Proteomes of day-12 human induced neurons with combined loss of ER-phagy receptors (rows 1–134 of 268)

H9 human embryonic stem cells were converted into neurons by NGN2 induction and analysed at day 12. Wild type was compared with an ATG12 knockout, which cannot perform autophagy, and with a stepwise series of ER-phagy receptor knockouts. The series starts with FAM134A and FAM134C, then adds FAM134B, then TEX264, and then CCPG1. The FAM134 proteins (RETREG2, RETREG1 and RETREG3) are reticulon-domain receptors that bend ER membranes and link ER fragments to autophagosomes.

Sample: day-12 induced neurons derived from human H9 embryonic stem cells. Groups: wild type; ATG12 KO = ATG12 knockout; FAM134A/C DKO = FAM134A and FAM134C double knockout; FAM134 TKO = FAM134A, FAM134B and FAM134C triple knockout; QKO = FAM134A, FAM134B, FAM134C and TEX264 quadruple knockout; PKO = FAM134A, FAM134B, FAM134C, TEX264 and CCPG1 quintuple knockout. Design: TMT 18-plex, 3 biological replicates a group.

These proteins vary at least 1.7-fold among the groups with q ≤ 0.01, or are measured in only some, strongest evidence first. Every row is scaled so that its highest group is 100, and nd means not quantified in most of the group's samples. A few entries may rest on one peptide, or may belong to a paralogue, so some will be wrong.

Quinone oxidoreductase (CRYZ): wild type = 87, ATG12 KO = 100, FAM134A/C DKO = 9, FAM134 TKO = 4, QKO = 4, PKO = 4; Ubiquitin-ribosomal protein eS31 fusion protein (RPS27A): wild type = 8, ATG12 KO = 100, FAM134A/C DKO = 15, FAM134 TKO = 24, QKO = 20, PKO = 48; cAMP-dependent protein kinase type I-alpha regulatory subunit (PRKAR1A): wild type = 16, ATG12 KO = 100, FAM134A/C DKO = 21, FAM134 TKO = 18, QKO = 19, PKO = 23; Calcium-binding and coiled-coil domain-containing protein 1 (CALCOCO1): wild type = 19, ATG12 KO = 100, FAM134A/C DKO = 17, FAM134 TKO = 14, QKO = 14, PKO = 15; cAMP-dependent protein kinase type I-beta regulatory subunit (PRKAR1B): wild type = 21, ATG12 KO = 100, FAM134A/C DKO = 26, FAM134 TKO = 22, QKO = 22, PKO = 21; Reticulophagy regulator 2 (RETREG2): wild type = 72, ATG12 KO = 100, FAM134A/C DKO = 12, FAM134 TKO = 12, QKO = 11, PKO = 15; Heat shock 70 kDa protein 1-like (HSPA1L): wild type = 79, ATG12 KO = 100, FAM134A/C DKO = 31, FAM134 TKO = 27, QKO = 30, PKO = 30; Centrosomal protein of 131 kDa (CEP131): wild type = 31, ATG12 KO = 100, FAM134A/C DKO = 32, FAM134 TKO = 29, QKO = 29, PKO = 30; MICAL-like protein 2 (MICALL2): wild type = 22, ATG12 KO = 100, FAM134A/C DKO = 26, FAM134 TKO = 33, QKO = 28, PKO = 83; Small ribosomal subunit protein uS12m (MRPS12): wild type = 21, ATG12 KO = 100, FAM134A/C DKO = 36, FAM134 TKO = 52, QKO = 42, PKO = 79; Receptor expression-enhancing protein 3 (REEP3): wild type = 72, ATG12 KO = 100, FAM134A/C DKO = 32, FAM134 TKO = 30, QKO = 28, PKO = 29; Splicing factor U2AF 35 kDa subunit (U2AF1): wild type = 18, ATG12 KO = 87, FAM134A/C DKO = 27, FAM134 TKO = 42, QKO = 40, PKO = 100; Barrier-to-autointegration factor (BANF1): wild type = 19, ATG12 KO = 62, FAM134A/C DKO = 24, FAM134 TKO = 32, QKO = 28, PKO = 100; Gamma-aminobutyric acid receptor-associated protein-like 2 (GABARAPL2): wild type = 44, ATG12 KO = 100, FAM134A/C DKO = 43, FAM134 TKO = 39, QKO = 37, PKO = 36.
Tubulin alpha-1C chain (TUBA1C): wild type = 24, ATG12 KO = 100, FAM134A/C DKO = 39, FAM134 TKO = 49, QKO = 36, PKO = 69; Protein canopy homolog 2 (CNPY2): wild type = 32, ATG12 KO = 100, FAM134A/C DKO = 41, FAM134 TKO = 58, QKO = 52, PKO = 89; Ubiquitin-conjugating enzyme E2 G2 (UBE2G2): wild type = 24, ATG12 KO = 95, FAM134A/C DKO = 32, FAM134 TKO = 45, QKO = 35, PKO = 100; Receptor expression-enhancing protein 4 (REEP4): wild type = 60, ATG12 KO = 100, FAM134A/C DKO = 39, FAM134 TKO = 34, QKO = 38, PKO = 36; Acyl-coenzyme A thioesterase 8 (ACOT8): wild type = 30, ATG12 KO = 100, FAM134A/C DKO = 39, FAM134 TKO = 43, QKO = 40, PKO = 61; cAMP-dependent protein kinase catalytic subunit beta (PRKACB): wild type = 41, ATG12 KO = 100, FAM134A/C DKO = 44, FAM134 TKO = 42, QKO = 41, PKO = 39; Poly(rC)-binding protein 3 (PCBP3): wild type = 39, ATG12 KO = 100, FAM134A/C DKO = 41, FAM134 TKO = 44, QKO = 42, PKO = 92; Mesencephalic astrocyte-derived neurotrophic factor (MANF): wild type = 33, ATG12 KO = 100, FAM134A/C DKO = 39, FAM134 TKO = 48, QKO = 43, PKO = 74; Pericentriolar material 1 protein (PCM1): wild type = 40, ATG12 KO = 100, FAM134A/C DKO = 43, FAM134 TKO = 44, QKO = 41, PKO = 45; Tax1-binding protein 1 (TAX1BP1): wild type = 45, ATG12 KO = 100, FAM134A/C DKO = 42, FAM134 TKO = 41, QKO = 42, PKO = 42; 60S ribosome subunit biogenesis protein NIP7 homolog (NIP7): wild type = 27, ATG12 KO = 100, FAM134A/C DKO = 31, FAM134 TKO = 27, QKO = 27, PKO = 39; SPARC (SPARC): wild type = 32, ATG12 KO = 100, FAM134A/C DKO = 47, FAM134 TKO = 59, QKO = 54, PKO = 96; Ras-related protein Rab-33B (RAB33B): wild type = 92, ATG12 KO = 41, FAM134A/C DKO = 95, FAM134 TKO = 99, QKO = 94, PKO = 100; Guanine nucleotide-binding protein G(I)/G(S)/G(T) subunit beta-1 (GNB1): wild type = 31, ATG12 KO = 100, FAM134A/C DKO = 48, FAM134 TKO = 60, QKO = 49, PKO = 85.
Ubiquitin carboxyl-terminal hydrolase isozyme L1 (UCHL1): wild type = 38, ATG12 KO = 100, FAM134A/C DKO = 44, FAM134 TKO = 59, QKO = 52, PKO = 82; Neurogenic differentiation factor 1 (NEUROD1): wild type = 37, ATG12 KO = 96, FAM134A/C DKO = 46, FAM134 TKO = 49, QKO = 50, PKO = 100; Autophagy protein 5 (ATG5): wild type = 100, ATG12 KO = 45, FAM134A/C DKO = 95, FAM134 TKO = 100, QKO = 99, PKO = 89; Vesicle-associated membrane protein-associated protein A (VAPA): wild type = 37, ATG12 KO = 97, FAM134A/C DKO = 47, FAM134 TKO = 65, QKO = 55, PKO = 100; Polypeptide N-acetylgalactosaminyltransferase 14 (GALNT14): wild type = 38, ATG12 KO = 100, FAM134A/C DKO = 52, FAM134 TKO = 45, QKO = 40, PKO = 53; Protein kinase C beta type (PRKCB): wild type = 11, ATG12 KO = 26, FAM134A/C DKO = 33, FAM134 TKO = 100, QKO = 16, PKO = 97; Heat shock-related 70 kDa protein 2 (HSPA2): wild type = 39, ATG12 KO = 97, FAM134A/C DKO = 53, FAM134 TKO = 60, QKO = 52, PKO = 100; Oxaloacetate tautomerase FAHD1, mitochondrial (FAHD1): wild type = 32, ATG12 KO = 96, FAM134A/C DKO = 48, FAM134 TKO = 65, QKO = 53, PKO = 100; Lactoylglutathione lyase (GLO1): wild type = 40, ATG12 KO = 100, FAM134A/C DKO = 44, FAM134 TKO = 45, QKO = 53, PKO = 88; S-methyl-5'-thioadenosine phosphorylase (MTAP): wild type = 37, ATG12 KO = 100, FAM134A/C DKO = 46, FAM134 TKO = 63, QKO = 54, PKO = 81; Electron transfer flavoprotein-ubiquinone oxidoreductase, mitochondrial (ETFDH): wild type = 33, ATG12 KO = 100, FAM134A/C DKO = 42, FAM134 TKO = 44, QKO = 38, PKO = 71; ATP synthase F(1) complex subunit epsilon, mitochondrial (ATP5F1E): wild type = 38, ATG12 KO = 100, FAM134A/C DKO = 44, FAM134 TKO = 51, QKO = 55, PKO = 99; Non-selective voltage-gated ion channel VDAC2 (VDAC2): wild type = 34, ATG12 KO = 100, FAM134A/C DKO = 47, FAM134 TKO = 59, QKO = 50, PKO = 72; Importin subunit alpha-7 (KPNA6): wild type = 38, ATG12 KO = 100, FAM134A/C DKO = 44, FAM134 TKO = 50, QKO = 44, PKO = 72.
RB1-inducible coiled-coil protein 1 (RB1CC1): wild type = 100, ATG12 KO = 45, FAM134A/C DKO = 93, FAM134 TKO = 92, QKO = 94, PKO = 84; Large ribosomal subunit protein eL32 (RPL32): wild type = 47, ATG12 KO = 100, FAM134A/C DKO = 50, FAM134 TKO = 54, QKO = 53, PKO = 76; UPF0598 protein C8orf82 (C8orf82): wild type = 33, ATG12 KO = 100, FAM134A/C DKO = 37, FAM134 TKO = 36, QKO = 37, PKO = 77; Guanine nucleotide-binding protein subunit beta-4 (GNB4): wild type = 34, ATG12 KO = 100, FAM134A/C DKO = 49, FAM134 TKO = 42, QKO = 42, PKO = 69; Destrin (DSTN): wild type = 39, ATG12 KO = 100, FAM134A/C DKO = 52, FAM134 TKO = 61, QKO = 62, PKO = 84; Autophagy-related protein 16-1 (ATG16L1): wild type = 95, ATG12 KO = 46, FAM134A/C DKO = 94, FAM134 TKO = 100, QKO = 98, PKO = 98; Small ribosomal subunit protein RACK1 (RACK1): wild type = 43, ATG12 KO = 100, FAM134A/C DKO = 47, FAM134 TKO = 43, QKO = 44, PKO = 75; Serine/threonine-protein phosphatase PP1-gamma catalytic subunit (PPP1CC): wild type = 39, ATG12 KO = 100, FAM134A/C DKO = 48, FAM134 TKO = 49, QKO = 48, PKO = 61; Synaptophysin (SYP): wild type = 34, ATG12 KO = 100, FAM134A/C DKO = 41, FAM134 TKO = 46, QKO = 39, PKO = 63; Golgi apparatus protein 1 (GLG1): wild type = 44, ATG12 KO = 100, FAM134A/C DKO = 52, FAM134 TKO = 50, QKO = 48, PKO = 60; Guanine nucleotide-binding protein G(I)/G(S)/G(T) subunit beta-2 (GNB2): wild type = 37, ATG12 KO = 100, FAM134A/C DKO = 46, FAM134 TKO = 40, QKO = 41, PKO = 71; Heparan sulfate 2-O-sulfotransferase 1 (HS2ST1): wild type = 39, ATG12 KO = 100, FAM134A/C DKO = 50, FAM134 TKO = 44, QKO = 43, PKO = 52; cAMP-dependent protein kinase catalytic subunit alpha (PRKACA): wild type = 51, ATG12 KO = 100, FAM134A/C DKO = 52, FAM134 TKO = 51, QKO = 51, PKO = 49; Golgi-resident adenosine 3',5'-bisphosphate 3'-phosphatase (BPNT2): wild type = 46, ATG12 KO = 100, FAM134A/C DKO = 53, FAM134 TKO = 47, QKO = 47, PKO = 54.
Glycerol-3-phosphate phosphatase (PGP): wild type = 40, ATG12 KO = 100, FAM134A/C DKO = 56, FAM134 TKO = 67, QKO = 61, PKO = 92; Receptor expression-enhancing protein 1 (REEP1): wild type = 85, ATG12 KO = 100, FAM134A/C DKO = 60, FAM134 TKO = 64, QKO = 50, PKO = 48; Diphosphoinositol polyphosphate phosphohydrolase 1 (NUDT3): wild type = 38, ATG12 KO = 100, FAM134A/C DKO = 41, FAM134 TKO = 42, QKO = 39, PKO = 65; Protein NipSnap homolog 2 (NIPSNAP2): wild type = 39, ATG12 KO = 100, FAM134A/C DKO = 49, FAM134 TKO = 61, QKO = 51, PKO = 83; Intraflagellar transport protein 27 homolog (IFT27): wild type = 44, ATG12 KO = 98, FAM134A/C DKO = 69, FAM134 TKO = 80, QKO = 74, PKO = 100; Peroxisomal multifunctional enzyme type 2 (HSD17B4): wild type = 49, ATG12 KO = 100, FAM134A/C DKO = 57, FAM134 TKO = 56, QKO = 54, PKO = 56; 2-hydroxyacyl-CoA lyase 2 (ILVBL): wild type = 40, ATG12 KO = 100, FAM134A/C DKO = 57, FAM134 TKO = 70, QKO = 60, PKO = 91; Protein SEC13 homolog (SEC13): wild type = 44, ATG12 KO = 100, FAM134A/C DKO = 54, FAM134 TKO = 53, QKO = 53, PKO = 91; SH3 domain-binding glutamic acid-rich-like protein 2 (SH3BGRL2): wild type = 44, ATG12 KO = 100, FAM134A/C DKO = 44, FAM134 TKO = 49, QKO = 47, PKO = 67; Ras-related protein Rab-2A (RAB2A): wild type = 92, ATG12 KO = 50, FAM134A/C DKO = 100, FAM134 TKO = 95, QKO = 96, PKO = 84; TATA element modulatory factor (TMF1): wild type = 56, ATG12 KO = 100, FAM134A/C DKO = 54, FAM134 TKO = 54, QKO = 54, PKO = 55; Glutathione S-transferase LANCL1 (LANCL1): wild type = 42, ATG12 KO = 100, FAM134A/C DKO = 52, FAM134 TKO = 59, QKO = 57, PKO = 85; Tubulin beta-2A chain (TUBB2A): wild type = 42, ATG12 KO = 100, FAM134A/C DKO = 57, FAM134 TKO = 62, QKO = 56, PKO = 82; Eukaryotic translation initiation factor 4E-binding protein 1 (EIF4EBP1): wild type = 100, ATG12 KO = 41, FAM134A/C DKO = 53, FAM134 TKO = 32, QKO = 34, PKO = 28.
NPC intracellular cholesterol transporter 2 (NPC2): wild type = 51, ATG12 KO = 98, FAM134A/C DKO = 59, FAM134 TKO = 72, QKO = 71, PKO = 100; Tubulin beta-1 chain (TUBB1): wild type = 48, ATG12 KO = 100, FAM134A/C DKO = 58, FAM134 TKO = 71, QKO = 58, PKO = 80; Solute carrier family 35 member E2B (SLC35E2B): wild type = 49, ATG12 KO = 100, FAM134A/C DKO = 55, FAM134 TKO = 51, QKO = 52, PKO = 43; Small ribosomal subunit protein eS12 (RPS12): wild type = 46, ATG12 KO = 100, FAM134A/C DKO = 57, FAM134 TKO = 74, QKO = 65, PKO = 97; Stathmin (STMN1): wild type = 100, ATG12 KO = 38, FAM134A/C DKO = 47, FAM134 TKO = 40, QKO = 46, PKO = 46; Enhancer of rudimentary homolog (ERH): wild type = 51, ATG12 KO = 100, FAM134A/C DKO = 38, FAM134 TKO = 37, QKO = 31, PKO = 44; 3-ketoacyl-CoA thiolase, peroxisomal (ACAA1): wild type = 51, ATG12 KO = 100, FAM134A/C DKO = 55, FAM134 TKO = 55, QKO = 60, PKO = 66; [Pyruvate dehydrogenase (acetyl-transferring)] kinase isozyme 1, mitochondrial (PDK1): wild type = 47, ATG12 KO = 100, FAM134A/C DKO = 52, FAM134 TKO = 59, QKO = 53, PKO = 72; Ran-binding protein 6 (RANBP6): wild type = 50, ATG12 KO = 100, FAM134A/C DKO = 62, FAM134 TKO = 68, QKO = 61, PKO = 86; Polypeptide N-acetylgalactosaminyltransferase 17 (GALNT17): wild type = 50, ATG12 KO = 100, FAM134A/C DKO = 58, FAM134 TKO = 57, QKO = 58, PKO = 71; Thioredoxin-related transmembrane protein 1 (TMX1): wild type = 46, ATG12 KO = 100, FAM134A/C DKO = 59, FAM134 TKO = 67, QKO = 61, PKO = 87; Small ribosomal subunit protein bS6m (MRPS6): wild type = 40, ATG12 KO = 91, FAM134A/C DKO = 53, FAM134 TKO = 66, QKO = 58, PKO = 100; Fibronectin (FN1): wild type = 24, ATG12 KO = 81, FAM134A/C DKO = 34, FAM134 TKO = 46, QKO = 51, PKO = 100; Large ribosomal subunit protein uL10 (RPLP0): wild type = 47, ATG12 KO = 100, FAM134A/C DKO = 55, FAM134 TKO = 52, QKO = 53, PKO = 78.
NAD kinase 2, mitochondrial (NADK2): wild type = 43, ATG12 KO = 100, FAM134A/C DKO = 51, FAM134 TKO = 57, QKO = 52, PKO = 93; PRKC apoptosis WT1 regulator protein (PAWR): wild type = 90, ATG12 KO = 54, FAM134A/C DKO = 100, FAM134 TKO = 18, QKO = 100, PKO = 15; Cation-dependent mannose-6-phosphate receptor (M6PR): wild type = 51, ATG12 KO = 100, FAM134A/C DKO = 48, FAM134 TKO = 56, QKO = 57, PKO = 69; Catalase (CAT): wild type = 38, ATG12 KO = 99, FAM134A/C DKO = 51, FAM134 TKO = 58, QKO = 62, PKO = 100; Autophagy-related protein 9A (ATG9A): wild type = 56, ATG12 KO = 100, FAM134A/C DKO = 56, FAM134 TKO = 52, QKO = 53, PKO = 55; MOB-like protein phocein (MOB4): wild type = 45, ATG12 KO = 100, FAM134A/C DKO = 68, FAM134 TKO = 76, QKO = 71, PKO = 95; Calcium-binding and coiled-coil domain-containing protein 2 (CALCOCO2): wild type = 46, ATG12 KO = 100, FAM134A/C DKO = 47, FAM134 TKO = 46, QKO = 55, PKO = 45; Scaffold attachment factor B1 (SAFB): wild type = 54, ATG12 KO = 92, FAM134A/C DKO = 58, FAM134 TKO = 67, QKO = 64, PKO = 100; Elongation factor Ts, mitochondrial (TSFM): wild type = 48, ATG12 KO = 100, FAM134A/C DKO = 52, FAM134 TKO = 58, QKO = 50, PKO = 84; Uncharacterized protein C6orf47 (C6orf47): wild type = 49, ATG12 KO = 100, FAM134A/C DKO = 55, FAM134 TKO = 59, QKO = 57, PKO = 66; Oxysterol-binding protein-related protein 3 (OSBPL3): wild type = 51, ATG12 KO = 100, FAM134A/C DKO = 56, FAM134 TKO = 56, QKO = 56, PKO = 69; CD81 antigen (CD81): wild type = 36, ATG12 KO = 100, FAM134A/C DKO = 46, FAM134 TKO = 46, QKO = 47, PKO = 70; Glycine amidinotransferase, mitochondrial (GATM): wild type = 50, ATG12 KO = 100, FAM134A/C DKO = 49, FAM134 TKO = 62, QKO = 63, PKO = 96; Cytochrome c oxidase subunit 5B, mitochondrial (COX5B): wild type = 100, ATG12 KO = 35, FAM134A/C DKO = 67, FAM134 TKO = 60, QKO = 50, PKO = 48.
Raftlin (RFTN1): wild type = 51, ATG12 KO = 100, FAM134A/C DKO = 56, FAM134 TKO = 58, QKO = 53, PKO = 75; Serum paraoxonase/arylesterase 2 (PON2): wild type = 50, ATG12 KO = 100, FAM134A/C DKO = 62, FAM134 TKO = 67, QKO = 66, PKO = 79; Secretogranin-2 (SCG2): wild type = 100, ATG12 KO = 51, FAM134A/C DKO = 84, FAM134 TKO = 83, QKO = 75, PKO = 72; Uncharacterized protein KIAA2013 (KIAA2013): wild type = 43, ATG12 KO = 100, FAM134A/C DKO = 49, FAM134 TKO = 57, QKO = 47, PKO = 69; ATP-binding cassette sub-family D member 2 (ABCD2): wild type = 51, ATG12 KO = 100, FAM134A/C DKO = 66, FAM134 TKO = 77, QKO = 79, PKO = 70; Ras-related C3 botulinum toxin substrate 1 (RAC1): wild type = 52, ATG12 KO = 100, FAM134A/C DKO = 58, FAM134 TKO = 65, QKO = 59, PKO = 64; UPF0690 protein C1orf52 (C1orf52): wild type = 100, ATG12 KO = 44, FAM134A/C DKO = 77, FAM134 TKO = 60, QKO = 70, PKO = 55; Semaphorin-7A (SEMA7A): wild type = 51, ATG12 KO = 100, FAM134A/C DKO = 60, FAM134 TKO = 62, QKO = 59, PKO = 74; Transcription elongation factor A protein-like 1 (TCEAL1): wild type = 100, ATG12 KO = 42, FAM134A/C DKO = 69, FAM134 TKO = 67, QKO = 60, PKO = 49; 1-acyl-sn-glycerol-3-phosphate acyltransferase epsilon (AGPAT5): wild type = 45, ATG12 KO = 100, FAM134A/C DKO = 53, FAM134 TKO = 68, QKO = 57, PKO = 84; Ran guanine nucleotide release factor (RANGRF): wild type = 100, ATG12 KO = 39, FAM134A/C DKO = 82, FAM134 TKO = 80, QKO = 78, PKO = 84; Protein HID1 (HID1): wild type = 54, ATG12 KO = 100, FAM134A/C DKO = 55, FAM134 TKO = 62, QKO = 55, PKO = 69; L-lactate dehydrogenase A chain (LDHA): wild type = 94, ATG12 KO = 100, FAM134A/C DKO = 60, FAM134 TKO = 57, QKO = 57, PKO = 55; Prothymosin alpha (PTMA): wild type = 100, ATG12 KO = 39, FAM134A/C DKO = 72, FAM134 TKO = 77, QKO = 63, PKO = 58.
Mitochondrial import receptor subunit TOM6 homolog (TOMM6): wild type = 53, ATG12 KO = 26, FAM134A/C DKO = 50, FAM134 TKO = 51, QKO = 61, PKO = 100; Nidogen-2 (NID2): wild type = 34, ATG12 KO = 58, FAM134A/C DKO = 50, FAM134 TKO = 68, QKO = 79, PKO = 100; Protein BRICK1 (BRK1): wild type = 100, ATG12 KO = 46, FAM134A/C DKO = 80, FAM134 TKO = 78, QKO = 92, PKO = 92; Protein Shroom2 (SHROOM2): wild type = 68, ATG12 KO = 57, FAM134A/C DKO = 58, FAM134 TKO = 67, QKO = 87, PKO = 100; Histone deacetylase 3 (HDAC3): wild type = 52, ATG12 KO = 100, FAM134A/C DKO = 62, FAM134 TKO = 65, QKO = 65, PKO = 80; Membrane-bound glycerophospholipid O-acyltransferase 2 (MBOAT2): wild type = 46, ATG12 KO = 100, FAM134A/C DKO = 77, FAM134 TKO = 87, QKO = 73, PKO = 95; Glucosamine-6-phosphate deaminase 1 (GNPDA1): wild type = 61, ATG12 KO = 100, FAM134A/C DKO = 67, FAM134 TKO = 59, QKO = 60, PKO = 43; Copine-3 (CPNE3): wild type = 49, ATG12 KO = 100, FAM134A/C DKO = 59, FAM134 TKO = 65, QKO = 61, PKO = 83; Monoacylglycerol lipase ABHD2 (ABHD2): wild type = 51, ATG12 KO = 100, FAM134A/C DKO = 58, FAM134 TKO = 51, QKO = 53, PKO = 54; Myotrophin (MTPN): wild type = 100, ATG12 KO = 41, FAM134A/C DKO = 75, FAM134 TKO = 69, QKO = 67, PKO = 63; c-Myc-binding protein (MYCBP): wild type = 100, ATG12 KO = 37, FAM134A/C DKO = 72, FAM134 TKO = 65, QKO = 72, PKO = 59; Testis-expressed protein 264 (TEX264): wild type = 52, ATG12 KO = 100, FAM134A/C DKO = 59, FAM134 TKO = 71, QKO = 38, PKO = 28; CTP synthase 1 (CTPS1): wild type = 53, ATG12 KO = 100, FAM134A/C DKO = 58, FAM134 TKO = 53, QKO = 53, PKO = 77; Glycosyltransferase 8 domain-containing protein 1 (GLT8D1): wild type = 56, ATG12 KO = 100, FAM134A/C DKO = 61, FAM134 TKO = 57, QKO = 55, PKO = 55.
Cellular retinoic acid-binding protein 1 (CRABP1): wild type = 100, ATG12 KO = 53, FAM134A/C DKO = 77, FAM134 TKO = 87, QKO = 75, PKO = 69; Eukaryotic translation initiation factor 4E-binding protein 2 (EIF4EBP2): wild type = 100, ATG12 KO = 39, FAM134A/C DKO = 84, FAM134 TKO = 46, QKO = 53, PKO = 39; Acidic leucine-rich nuclear phosphoprotein 32 family member A (ANP32A): wild type = 100, ATG12 KO = 46, FAM134A/C DKO = 83, FAM134 TKO = 80, QKO = 79, PKO = 75; Carbonic anhydrase 4 (CA4): wild type = 78, ATG12 KO = 54, FAM134A/C DKO = 89, FAM134 TKO = 90, QKO = 100, PKO = 78; Lysyl oxidase homolog 2 (LOXL2): wild type = 42, ATG12 KO = 100, FAM134A/C DKO = 57, FAM134 TKO = 58, QKO = 74, PKO = 93; Calcineurin subunit B type 1 (PPP3R1): wild type = 100, ATG12 KO = 41, FAM134A/C DKO = 66, FAM134 TKO = 50, QKO = 65, PKO = 68; Laminin subunit beta-2 (LAMB2): wild type = 39, ATG12 KO = 76, FAM134A/C DKO = 55, FAM134 TKO = 71, QKO = 71, PKO = 100; Tenascin (TNC): wild type = 52, ATG12 KO = 100, FAM134A/C DKO = 57, FAM134 TKO = 59, QKO = 53, PKO = 72.

ATG12 loss raises autophagy receptors (CALCOCO1, TAX1BP1), the ATG8-family protein GABARAPL2 and PKA regulatory subunits. FAM134A (RETREG2) is sharply reduced in every line carrying its deletion, and the tubule-shaping proteins REEP3 and REEP4 are lower in all FAM134 mutants than in wild type. CRYZ is also strongly reduced throughout the FAM134 series, which may reflect the parental clone rather than ER-phagy.